Title: Phosphorylation sites in human HCT116 colon carcinoma cells after Salmonella infection [1-196 of 784]

HCT116 is a human colorectal carcinoma epithelial cell line. Here the cells were left uninfected or infected with Salmonella enterica and harvested 30 minutes or 2 hours later. Phosphopeptides were enriched with titanium dioxide and compared by SILAC labelling. Salmonella invades intestinal epithelial cells by injecting effector proteins through a type III secretion system, and these effectors and the host's innate immune response both reshape kinase signalling within minutes.

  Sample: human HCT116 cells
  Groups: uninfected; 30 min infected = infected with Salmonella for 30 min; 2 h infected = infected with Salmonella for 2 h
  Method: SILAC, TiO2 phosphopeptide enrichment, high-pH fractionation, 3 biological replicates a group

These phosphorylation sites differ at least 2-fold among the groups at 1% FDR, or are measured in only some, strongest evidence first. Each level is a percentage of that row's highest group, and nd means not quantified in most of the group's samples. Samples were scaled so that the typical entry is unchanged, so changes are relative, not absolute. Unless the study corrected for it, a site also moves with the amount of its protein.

  HDAC2 S422, Histone deacetylase 2 [Q92769]  uninfected = <1, 30 min infected = <1, 2 h infected = 100
  AHNAK S5552, Neuroblast differentiation-associated protein AHNAK [Q09666]  uninfected = 3, 30 min infected = 100, 2 h infected = 12
  PELP1 S477, Proline-, glutamic acid- and leucine-rich protein 1 [Q8IZL8]  uninfected = 100, 30 min infected = 3, 2 h infected = 5
  KRT8 S404, Keratin, type II cytoskeletal 8 [P05787]  uninfected = 3, 30 min infected = 76, 2 h infected = 100
  COG3 S663, Conserved oligomeric Golgi complex subunit 3 [Q96JB2]  uninfected = 1, 30 min infected = 100, 2 h infected = 5
  PELP1 S481, Proline-, glutamic acid- and leucine-rich protein 1 [Q8IZL8]  uninfected = 100, 30 min infected = 4, 2 h infected = 5
  MAPK14 T180, Mitogen-activated protein kinase 14 [Q16539]  uninfected = 8, 30 min infected = 100, 2 h infected = 36
  YWHAZ S210, 14-3-3 protein zeta/delta [P63104]  uninfected = 8, 30 min infected = 84, 2 h infected = 100
  MAPK14 Y182, Mitogen-activated protein kinase 14 [Q16539]  uninfected = 8, 30 min infected = 100, 2 h infected = 36
  RAB7A S72, Ras-related protein Rab-7a [P51149]  uninfected = 8, 30 min infected = 100, 2 h infected = 11
  CLTA S105, Clathrin light chain A [P09496]  uninfected = 7, 30 min infected = 46, 2 h infected = 100
  UTP18 S121, U3 small nucleolar RNA-associated protein 18 homolog [Q9Y5J1]  uninfected = 3, 30 min infected = 32, 2 h infected = 100
  NELFE S51, Negative elongation factor E [P18615]  uninfected = 7, 30 min infected = 100, 2 h infected = 33
  EDC4 S583, Enhancer of mRNA-decapping protein 4 [Q6P2E9]  uninfected = 9, 30 min infected = 100, 2 h infected = 35
  NEDD1 S411, Protein NEDD1 [Q8NHV4]  uninfected = 10, 30 min infected = 100, 2 h infected = 40
  CARHSP1 S41, Calcium-regulated heat stable protein 1 [Q9Y2V2]  uninfected = 100, 30 min infected = 5, 2 h infected = 10
  TRIM28 T541, Transcription intermediary factor 1-beta [Q13263]  uninfected = 9, 30 min infected = 100, 2 h infected = 32
  PKP4 T412, Plakophilin-4 [Q99569]  uninfected = 12, 30 min infected = 100, 2 h infected = 56
  PAK2 S58, Serine/threonine-protein kinase PAK 2 [Q13177]  uninfected = 13, 30 min infected = 100, 2 h infected = 41
  HNRNPA1 S4, Heterogeneous nuclear ribonucleoprotein A1 [P09651]  uninfected = 100, 30 min infected = 5, 2 h infected = 6
  PSMD11 S14, 26S proteasome non-ATPase regulatory subunit 11 [O00231]  uninfected = 13, 30 min infected = 100, 2 h infected = 35
  RAB3GAP2 S450, Rab3 GTPase-activating protein non-catalytic subunit [Q9H2M9]  uninfected = 13, 30 min infected = 100, 2 h infected = 71
  HTATSF1 S616, 17S U2 SnRNP complex component HTATSF1 [O43719]  uninfected = 6, 30 min infected = 5, 2 h infected = 100
  LRBA S1488, Lipopolysaccharide-responsive and beige-like anchor protein [P50851]  uninfected = 10, 30 min infected = 100, 2 h infected = 86
  TANK S126, TRAF family member-associated NF-kappa-B activator [Q92844]  uninfected = 6, 30 min infected = 100, 2 h infected = 15
  TRRAP S2077, Transformation/transcription domain-associated protein [Q9Y4A5]  uninfected = 9, 30 min infected = 100, 2 h infected = 29
  RPS20 T9, Small ribosomal subunit protein uS10 [P60866]  uninfected = 8, 30 min infected = 100, 2 h infected = 43
  GORASP2 T225, Golgi reassembly-stacking protein 2 [Q9H8Y8]  uninfected = 13, 30 min infected = 100, 2 h infected = 51
  HSP90AA1 S252, Heat shock protein HSP 90-alpha [P07900]  uninfected = 5, 30 min infected = 84, 2 h infected = 100
  MARCKSL1 T148, MARCKS-related protein [P49006]  uninfected = 11, 30 min infected = 45, 2 h infected = 100
  ARHGEF16 S174, Rho guanine nucleotide exchange factor 16 [Q5VV41]  uninfected = 100, 30 min infected = 15, 2 h infected = 17
  SRGAP1 S932, SLIT-ROBO Rho GTPase-activating protein 1 [Q7Z6B7]  uninfected = 100, 30 min infected = 15, 2 h infected = 46
  OTUD4 S893, OTU domain-containing protein 4 [Q01804]  uninfected = 13, 30 min infected = 100, 2 h infected = 47
  CARHSP1 S30, Calcium-regulated heat stable protein 1 [Q9Y2V2]  uninfected = 100, 30 min infected = 17, 2 h infected = 16
  GORASP2 T222, Golgi reassembly-stacking protein 2 [Q9H8Y8]  uninfected = 14, 30 min infected = 100, 2 h infected = 54
  PNN S66, Pinin [Q9H307]  uninfected = 16, 30 min infected = 100, 2 h infected = 34
  RBM12B S254, RNA-binding protein 12B [Q8IXT5]  uninfected = 100, 30 min infected = 3, 2 h infected = 9
  RBM12B S250, RNA-binding protein 12B [Q8IXT5]  uninfected = 100, 30 min infected = 3, 2 h infected = 9
  HIRA S661, Protein HIRA [P54198]  uninfected = 11, 30 min infected = 100, 2 h infected = 32
  CARHSP1 S32, Calcium-regulated heat stable protein 1 [Q9Y2V2]  uninfected = 100, 30 min infected = 17, 2 h infected = 15
  TOMM22 S15, Mitochondrial import receptor subunit TOM22 homolog [Q9NS69]  uninfected = 17, 30 min infected = 91, 2 h infected = 100
  MAP1S S741, Microtubule-associated protein 1S [Q66K74]  uninfected = 17, 30 min infected = 100, 2 h infected = 92
  TANK S228, TRAF family member-associated NF-kappa-B activator [Q92844]  uninfected = 9, 30 min infected = 100, 2 h infected = 40
  FAM169A S379, Soluble lamin-associated protein of 75 kDa [Q9Y6X4]  uninfected = 14, 30 min infected = 14, 2 h infected = 100
  IWS1 S363, Protein IWS1 homolog [Q96ST2]  uninfected = 17, 30 min infected = 23, 2 h infected = 100
  PRRC2A S166, Protein PRRC2A [P48634]  uninfected = 9, 30 min infected = 100, 2 h infected = 20
  TRNP1 S224, TMF-regulated nuclear protein 1 [Q6NT89]  uninfected = 100, 30 min infected = 7, 2 h infected = 14
  ANLN S792, Anillin [Q9NQW6]  uninfected = 5, 30 min infected = 22, 2 h infected = 100
  BCAR3 S375, Breast cancer anti-estrogen resistance protein 3 [O75815]  uninfected = 100, 30 min infected = 5, 2 h infected = 70
  TANK S225, TRAF family member-associated NF-kappa-B activator [Q92844]  uninfected = 9, 30 min infected = 100, 2 h infected = 49
  TWF1 S143, Twinfilin-1 [Q12792]  uninfected = 18, 30 min infected = 100, 2 h infected = 37
  SQSTM1 S306, Sequestosome-1 [Q13501]  uninfected = 7, 30 min infected = 100, 2 h infected = 42
  ARHGEF7 S703, Rho guanine nucleotide exchange factor 7 [Q14155]  uninfected = 5, 30 min infected = 100, 2 h infected = 10
  LUC7L2 S354, Putative RNA-binding protein Luc7-like 2 [Q9Y383]  uninfected = 14, 30 min infected = 100, 2 h infected = 82
  FLNB S2478, Filamin-B [O75369]  uninfected = 16, 30 min infected = 31, 2 h infected = 100
  AKAP12 S554, A-kinase anchor protein 12 [Q02952]  uninfected = 12, 30 min infected = 26, 2 h infected = 100
  SRRM2 T2289, Serine/arginine repetitive matrix protein 2 [Q9UQ35]  uninfected = 11, 30 min infected = 100, 2 h infected = 63
  HNRNPA3 S14, Heterogeneous nuclear ribonucleoprotein A3 [P51991]  uninfected = 100, 30 min infected = 38, 2 h infected = 18
  PABIR2 S188, PABIR family member 2 [Q7Z309]  uninfected = 18, 30 min infected = 100, 2 h infected = 48
  JPT1 S92, Jupiter microtubule associated homolog 1 [Q9UK76]  uninfected = 13, 30 min infected = 90, 2 h infected = 100
  TSC22D4 S279, TSC22 domain family protein 4 [Q9Y3Q8]  uninfected = 49, 30 min infected = 100, 2 h infected = 14
  CRK S125, Adapter molecule crk [P46108]  uninfected = 15, 30 min infected = 100, 2 h infected = 44
  SPECC1 S912, Cytospin-B [Q5M775]  uninfected = 20, 30 min infected = 100, 2 h infected = 82
  INPP5F S940, Phosphatidylinositide phosphatase SAC2 [Q9Y2H2]  uninfected = 20, 30 min infected = 81, 2 h infected = 100
  SHTN1 S249, Shootin-1 [A0MZ66]  uninfected = 18, 30 min infected = 100, 2 h infected = 45
  NELFA T277, Negative elongation factor A [Q9H3P2]  uninfected = 15, 30 min infected = 100, 2 h infected = 56
  YWHAG S215, 14-3-3 protein gamma [P61981]  uninfected = 18, 30 min infected = 95, 2 h infected = 100
  GIGYF2 S19, GRB10-interacting GYF protein 2 [Q6Y7W6]  uninfected = 20, 30 min infected = 100, 2 h infected = 34
  WASL S430, Actin nucleation-promoting factor WASL [O00401]  uninfected = 17, 30 min infected = 100, 2 h infected = 45
  JUN S63, Transcription factor Jun [P05412]  uninfected = 16, 30 min infected = 51, 2 h infected = 100
  EPB41L1 T550, Band 4.1-like protein 1 [Q9H4G0]  uninfected = 100, 30 min infected = 14, 2 h infected = 36
  AFDN S1721, Afadin [P55196]  uninfected = 17, 30 min infected = 100, 2 h infected = 28
  THRAP3 S928, Thyroid hormone receptor-associated protein 3 [Q9Y2W1]  uninfected = 17, 30 min infected = 24, 2 h infected = 100
  NDRG1 T340, Protein NDRG1 [Q92597]  uninfected = 15, 30 min infected = 100, 2 h infected = 78
  PARN S557, Poly(A)-specific ribonuclease PARN [O95453]  uninfected = 16, 30 min infected = 100, 2 h infected = 41
  MPRIP S891, Myosin phosphatase Rho-interacting protein [Q6WCQ1]  uninfected = 16, 30 min infected = 100, 2 h infected = 80
  CHEK2 S260, Serine/threonine-protein kinase Chk2 [O96017]  uninfected = 18, 30 min infected = 17, 2 h infected = 100
  IWS1 S365, Protein IWS1 homolog [Q96ST2]  uninfected = 20, 30 min infected = 27, 2 h infected = 100
  GABPA S303, GA-binding protein alpha chain [Q06546]  uninfected = 14, 30 min infected = 100, 2 h infected = 43
  FAM169A S378, Soluble lamin-associated protein of 75 kDa [Q9Y6X4]  uninfected = 18, 30 min infected = 16, 2 h infected = 100
  AGAP3 T324, Arf-GAP with GTPase, ANK repeat and PH domain-containing protein 3 [Q96P47]  uninfected = 100, 30 min infected = 22, 2 h infected = 54
  HCFC1 S666, Host cell factor 1 [P51610]  uninfected = 21, 30 min infected = 100, 2 h infected = 51
  TSC2 S1346, Tuberin [P49815]  uninfected = 19, 30 min infected = 100, 2 h infected = 54
  UBR2 S734, E3 ubiquitin-protein ligase UBR2 [Q8IWV8]  uninfected = 22, 30 min infected = 100, 2 h infected = 30
  PPP1R9B S100, Neurabin-2 [Q96SB3]  uninfected = 13, 30 min infected = 100, 2 h infected = 38
  JUN/JUND S73, Transcription factor Jun [P05412]  uninfected = 23, 30 min infected = 62, 2 h infected = 100
  NELFE S49, Negative elongation factor E [P18615]  uninfected = 13, 30 min infected = 100, 2 h infected = 47
  PPP1R9B S205, Neurabin-2 [Q96SB3]  uninfected = 21, 30 min infected = 100, 2 h infected = 66
  RPA1 S384, Replication protein A 70 kDa DNA-binding subunit [P27694]  uninfected = 100, 30 min infected = 44, 2 h infected = 21
  EPB41L1 S546, Band 4.1-like protein 1 [Q9H4G0]  uninfected = 100, 30 min infected = 19, 2 h infected = 40
  DNMBP S1005, Dynamin-binding protein [Q6XZF7]  uninfected = 19, 30 min infected = 100, 2 h infected = 38
  ZFYVE16 S939, Zinc finger FYVE domain-containing protein 16 [Q7Z3T8]  uninfected = 22, 30 min infected = 100, 2 h infected = 52
  SRRM2 S1690, Serine/arginine repetitive matrix protein 2 [Q9UQ35]  uninfected = 100, 30 min infected = 8, 2 h infected = 9
  FHOD1 S367, FH1/FH2 domain-containing protein 1 [Q9Y613]  uninfected = 20, 30 min infected = 100, 2 h infected = 41
  STX7 S126, Syntaxin-7 [O15400]  uninfected = 14, 30 min infected = 100, 2 h infected = 51
  CTDSPL2 S9, CTD small phosphatase-like protein 2 [Q05D32]  uninfected = 23, 30 min infected = 100, 2 h infected = 51
  DNMBP S1351, Dynamin-binding protein [Q6XZF7]  uninfected = 20, 30 min infected = 100, 2 h infected = 34
  CUX1 S1296, Homeobox protein cut-like 1 [P39880-6]  uninfected = 21, 30 min infected = 100, 2 h infected = 46
  SNX17 S440, Sorting nexin-17 [Q15036]  uninfected = 14, 30 min infected = 100, 2 h infected = 65
  PSMA5 S56, Proteasome subunit alpha type-5 [P28066]  uninfected = 26, 30 min infected = 64, 2 h infected = 100
  ZC3H11A S290, Zinc finger CCCH domain-containing protein 11A [O75152]  uninfected = 18, 30 min infected = 100, 2 h infected = 31
  PPP1R12A S299, Protein phosphatase 1 regulatory subunit 12A [O14974]  uninfected = 25, 30 min infected = 61, 2 h infected = 100
  LRRC1 S456, Leucine-rich repeat-containing protein 1 [Q9BTT6]  uninfected = 25, 30 min infected = 100, 2 h infected = 52
  ARID4A S147 and/or T151, AT-rich interactive domain-containing protein 4A [P29374]  uninfected = 10, 30 min infected = 100, 2 h infected = 89
  KMT2A S2196, Histone-lysine N-methyltransferase 2A [Q03164]  uninfected = 16, 30 min infected = 100, 2 h infected = 79
  SRRM2 S398, Serine/arginine repetitive matrix protein 2 [Q9UQ35]  uninfected = 100, 30 min infected = 15, 2 h infected = 18
  ERBIN S872, Erbin [Q96RT1]  uninfected = 23, 30 min infected = 100, 2 h infected = 43
  MPZL1 S221, Myelin protein zero-like protein 1 [O95297]  uninfected = 18, 30 min infected = 100, 2 h infected = 28
  LIMD1 S316, LIM domain-containing protein 1 [Q9UGP4]  uninfected = 24, 30 min infected = 100, 2 h infected = 62
  DCAF1 S979, DDB1- and CUL4-associated factor 1 [Q9Y4B6]  uninfected = 31, 30 min infected = 100, 2 h infected = 13
  PCM1 S69, Pericentriolar material 1 protein [Q15154]  uninfected = 100, 30 min infected = 18, 2 h infected = 35
  BAG3 S291, BAG family molecular chaperone regulator 3 [O95817]  uninfected = 100, 30 min infected = 17, 2 h infected = 16
  RPRD2 S1099, Regulation of nuclear pre-mRNA domain-containing protein 2 [Q5VT52]  uninfected = 24, 30 min infected = 100, 2 h infected = 50
  ACIN1 T563, Apoptotic chromatin condensation inducer in the nucleus [Q9UKV3]  uninfected = 17, 30 min infected = 100, 2 h infected = 57
  STX7 S129, Syntaxin-7 [O15400]  uninfected = 16, 30 min infected = 100, 2 h infected = 40
  MAP4 S696, Microtubule-associated protein 4 [P27816]  uninfected = 100, 30 min infected = 11, 2 h infected = 20
  NR2C1 S215, Nuclear receptor subfamily 2 group C member 1 [P13056]  uninfected = 24, 30 min infected = 100, 2 h infected = 57
  MAP2K4 S80, Dual specificity mitogen-activated protein kinase kinase 4 [P45985]  uninfected = 26, 30 min infected = 100, 2 h infected = 93
  MPRIP S977, Myosin phosphatase Rho-interacting protein [Q6WCQ1]  uninfected = 16, 30 min infected = 51, 2 h infected = 100
  AKAP12 S780, A-kinase anchor protein 12 [Q02952]  uninfected = 42, 30 min infected = 18, 2 h infected = 100
  EIF3J T109, Eukaryotic translation initiation factor 3 subunit J [O75822]  uninfected = 23, 30 min infected = 56, 2 h infected = 100
  PUF60 T314, Poly(U)-binding-splicing factor PUF60 [Q9UHX1]  uninfected = 21, 30 min infected = 100, 2 h infected = 30
  PAK2 S55, Serine/threonine-protein kinase PAK 2 [Q13177]  uninfected = 24, 30 min infected = 100, 2 h infected = 49
  CEP170 S881, Centrosomal protein of 170 kDa [Q5SW79]  uninfected = 17, 30 min infected = 100, 2 h infected = 38
  AGFG1 S293, Arf-GAP domain and FG repeat-containing protein 1 [P52594]  uninfected = 22, 30 min infected = 100, 2 h infected = 54
  NAV1 S541, Neuron navigator 1 [Q8NEY1]  uninfected = 24, 30 min infected = 100, 2 h infected = 61
  ACIN1 S710, Apoptotic chromatin condensation inducer in the nucleus [Q9UKV3]  uninfected = 20, 30 min infected = 100, 2 h infected = 89
  ERBIN S932, Erbin [Q96RT1]  uninfected = 25, 30 min infected = 100, 2 h infected = 53
  H1-4 T18, Histone H1.4 [P10412]  uninfected = 100, 30 min infected = 16, 2 h infected = 35
  NOP2 S58, 28S rRNA (cytosine(4447)-C(5))-methyltransferase [P46087]  uninfected = 25, 30 min infected = 100, 2 h infected = 62
  TJP1 S1570, Tight junction protein ZO-1 [Q07157]  uninfected = 25, 30 min infected = 93, 2 h infected = 100
  PTPN12 S449, Tyrosine-protein phosphatase non-receptor type 12 [Q05209]  uninfected = 23, 30 min infected = 100, 2 h infected = 54
  GAPVD1 S902, GTPase-activating protein and VPS9 domain-containing protein 1 [Q14C86]  uninfected = 28, 30 min infected = 100, 2 h infected = 62
  MATR3 S188, Matrin-3 [P43243]  uninfected = 27, 30 min infected = 100, 2 h infected = 61
  PKP4 S406, Plakophilin-4 [Q99569]  uninfected = 22, 30 min infected = 100, 2 h infected = 77
  FAM169A S376, Soluble lamin-associated protein of 75 kDa [Q9Y6X4]  uninfected = 16, 30 min infected = 18, 2 h infected = 100
  UBXN7 S280, UBX domain-containing protein 7 [O94888]  uninfected = 18, 30 min infected = 100, 2 h infected = 36
  SRRM2 S2272, Serine/arginine repetitive matrix protein 2 [Q9UQ35]  uninfected = 28, 30 min infected = 100, 2 h infected = 55
  AKAP12 S783, A-kinase anchor protein 12 [Q02952]  uninfected = 57, 30 min infected = 18, 2 h infected = 100
  TRIM28 S473, Transcription intermediary factor 1-beta [Q13263]  uninfected = 24, 30 min infected = 100, 2 h infected = 86
  CDC5L T442, Cell division cycle 5-like protein [Q99459]  uninfected = 100, 30 min infected = 13, 2 h infected = 12
  OCLN S358, Occludin [Q16625]  uninfected = 23, 30 min infected = 100, 2 h infected = 63
  SRRM2 S377, Serine/arginine repetitive matrix protein 2 [Q9UQ35]  uninfected = 100, 30 min infected = 14, 2 h infected = 10
  MED24 S862, Mediator of RNA polymerase II transcription subunit 24 [O75448]  uninfected = 24, 30 min infected = 100, 2 h infected = 59
  CCAR2 S681, Cell cycle and apoptosis regulator protein 2 [Q8N163]  uninfected = 18, 30 min infected = 49, 2 h infected = 100
  TNKS1BP1 S1029, 182 kDa tankyrase-1-binding protein [Q9C0C2]  uninfected = 18, 30 min infected = 100, 2 h infected = 43
  NCKIPSD S122, NCK-interacting protein with SH3 domain [Q9NZQ3]  uninfected = 26, 30 min infected = 100, 2 h infected = 69
  ANLN T194, Anillin [Q9NQW6]  uninfected = 100, 30 min infected = 32, 2 h infected = 28
  PTPN1 S352, Tyrosine-protein phosphatase non-receptor type 1 [P18031]  uninfected = 29, 30 min infected = 100, 2 h infected = 94
  SRRM2 S2677, Serine/arginine repetitive matrix protein 2 [Q9UQ35]  uninfected = 100, 30 min infected = 16, 2 h infected = 14
  FOXO3 S425, Forkhead box protein O3 [O43524]  uninfected = 11, 30 min infected = 100, 2 h infected = 46
  FCHO2 T385, F-BAR domain only protein 2 [Q0JRZ9]  uninfected = 100, 30 min infected = 22, 2 h infected = 61
  APPL1 S401, DCC-interacting protein 13-alpha [Q9UKG1]  uninfected = 100, 30 min infected = 14, 2 h infected = 19
  PLEK2 S120, Pleckstrin-2 [Q9NYT0]  uninfected = 22, 30 min infected = 100, 2 h infected = 61
  ATAD2 S1302, ATPase family AAA domain-containing protein 2 [Q6PL18]  uninfected = 43, 30 min infected = 100, 2 h infected = 20
  TACC3 S317, Transforming acidic coiled-coil-containing protein 3 [Q9Y6A5]  uninfected = 28, 30 min infected = 85, 2 h infected = 100
  HP1BP3 S156, Heterochromatin protein 1-binding protein 3 [Q5SSJ5]  uninfected = 100, 30 min infected = 20, 2 h infected = 38
  SETD2 S754, Histone-lysine N-methyltransferase SETD2 [Q9BYW2]  uninfected = 15, 30 min infected = 100, 2 h infected = 38
  PPP1R13L S187, RelA-associated inhibitor [Q8WUF5]  uninfected = 100, 30 min infected = 25, 2 h infected = 26
  ATXN2L S409, Ataxin-2-like protein [Q8WWM7]  uninfected = 100, 30 min infected = 27, 2 h infected = 66
  TPX2 T369, Targeting protein for Xklp2 [Q9ULW0]  uninfected = 100, 30 min infected = 45, 2 h infected = 30
  CTNNA1 S652, Catenin alpha-1 [P35221]  uninfected = 12, 30 min infected = 46, 2 h infected = 100
  NAV1 S1000, Neuron navigator 1 [Q8NEY1]  uninfected = 19, 30 min infected = 100, 2 h infected = 47
  RNF31 S383, E3 ubiquitin-protein ligase RNF31 [Q96EP0]  uninfected = 17, 30 min infected = 100, 2 h infected = 42
  IQSEC1 S89, IQ motif and SEC7 domain-containing protein 1 [Q6DN90]  uninfected = 28, 30 min infected = 100, 2 h infected = 66
  LUC7L3 T238, Luc7-like protein 3 [O95232]  uninfected = 16, 30 min infected = 50, 2 h infected = 100
  TMSB10 S41, Thymosin beta-10 [P63313]  uninfected = 23, 30 min infected = 100, 2 h infected = 38
  EPS15 S324, Epidermal growth factor receptor substrate 15 [P42566]  uninfected = 29, 30 min infected = 72, 2 h infected = 100
  HMGA1 T53, High mobility group protein HMG-I/HMG-Y [P17096]  uninfected = 100, 30 min infected = 18, 2 h infected = 27
  RAB3IP S266, Rab-3A-interacting protein [Q96QF0]  uninfected = 30, 30 min infected = 100, 2 h infected = 52
  MAP1S T638, Microtubule-associated protein 1S [Q66K74]  uninfected = 100, 30 min infected = 15, 2 h infected = 27
  TANK S208, TRAF family member-associated NF-kappa-B activator [Q92844]  uninfected = 19, 30 min infected = 100, 2 h infected = 43
  BCAS3 S823, BCAS3 microtubule associated cell migration factor [Q9H6U6]  uninfected = 18, 30 min infected = 100, 2 h infected = 65
  SPAG9 S203, C-Jun-amino-terminal kinase-interacting protein 4 [O60271]  uninfected = 28, 30 min infected = 100, 2 h infected = 52
  PPP1R13L S183, RelA-associated inhibitor [Q8WUF5]  uninfected = 100, 30 min infected = 26, 2 h infected = 29
  MAVS S222, Mitochondrial antiviral-signaling protein [Q7Z434]  uninfected = 18, 30 min infected = 100, 2 h infected = 47
  AKAP12 S569, A-kinase anchor protein 12 [Q02952]  uninfected = 21, 30 min infected = 65, 2 h infected = 100
  TBC1D5 S522, TBC1 domain family member 5 [Q92609]  uninfected = 27, 30 min infected = 100, 2 h infected = 67
  SRGAP1 S940, SLIT-ROBO Rho GTPase-activating protein 1 [Q7Z6B7]  uninfected = 26, 30 min infected = 100, 2 h infected = 75
  MYC T73, Myc proto-oncogene protein [P01106]  uninfected = 100, 30 min infected = 32, 2 h infected = 72
  CCAR2 S678, Cell cycle and apoptosis regulator protein 2 [Q8N163]  uninfected = 21, 30 min infected = 54, 2 h infected = 100
  BCLAF1 S564, Bcl-2-associated transcription factor 1 [Q9NYF8]  uninfected = 100, 30 min infected = 16, 2 h infected = 26
  SPTAN1 S1031, Spectrin alpha chain, non-erythrocytic 1 [Q13813]  uninfected = 80, 30 min infected = 27, 2 h infected = 100
  AHNAK S210, Neuroblast differentiation-associated protein AHNAK [Q09666]  uninfected = 32, 30 min infected = 100, 2 h infected = 56
  RPS6KA4 S682, Ribosomal protein S6 kinase [O75676]  uninfected = 23, 30 min infected = 100, 2 h infected = 61
  ARHGEF35 S445, Rho guanine nucleotide exchange factor 35 [A5YM69]  uninfected = 24, 30 min infected = 100, 2 h infected = 35
  STMN1 S16, Stathmin [P16949]  uninfected = 30, 30 min infected = 100, 2 h infected = 39
  KIAA1671 S1154, Uncharacterized protein KIAA1671 [Q9BY89]  uninfected = 28, 30 min infected = 100, 2 h infected = 75
  TBC1D22A S167, TBC1 domain family member 22A [Q8WUA7]  uninfected = 27, 30 min infected = 100, 2 h infected = 50
  SNX14 S748, Sorting nexin-14 [Q9Y5W7]  uninfected = 26, 30 min infected = 100, 2 h infected = 69
  ERBIN T917, Erbin [Q96RT1]  uninfected = 27, 30 min infected = 100, 2 h infected = 51
  RPS6KA4 T687, Ribosomal protein S6 kinase [O75676]  uninfected = 23, 30 min infected = 100, 2 h infected = 61
  BCL2L13 S426, Bcl-2-like protein 13 [Q9BXK5]  uninfected = 26, 30 min infected = 76, 2 h infected = 100
  TRIM41 S315, E3 ubiquitin-protein ligase TRIM41 [Q8WV44]  uninfected = 32, 30 min infected = 81, 2 h infected = 100
  INCENP S306, Inner centromere protein [Q9NQS7]  uninfected = 100, 30 min infected = 37, 2 h infected = 28
  GIPC1 T238, PDZ domain-containing protein GIPC1 [O14908]  uninfected = 100, 30 min infected = 28, 2 h infected = 44

The activation-loop sites of p38 MAP kinase (MAPK14 T180 and Y182) are highest at 30 minutes and decline by 2 hours, in line with rapid stress and innate immune kinase signalling early in invasion. Other sites peaking at 30 minutes include PAK2 S58 and TANK S126, which belong to pathways that control actin remodelling and NF-kappa-B activation. Levels are phosphopeptide intensities that were not corrected for the amount of each protein, so some differences may partly reflect changes in protein abundance.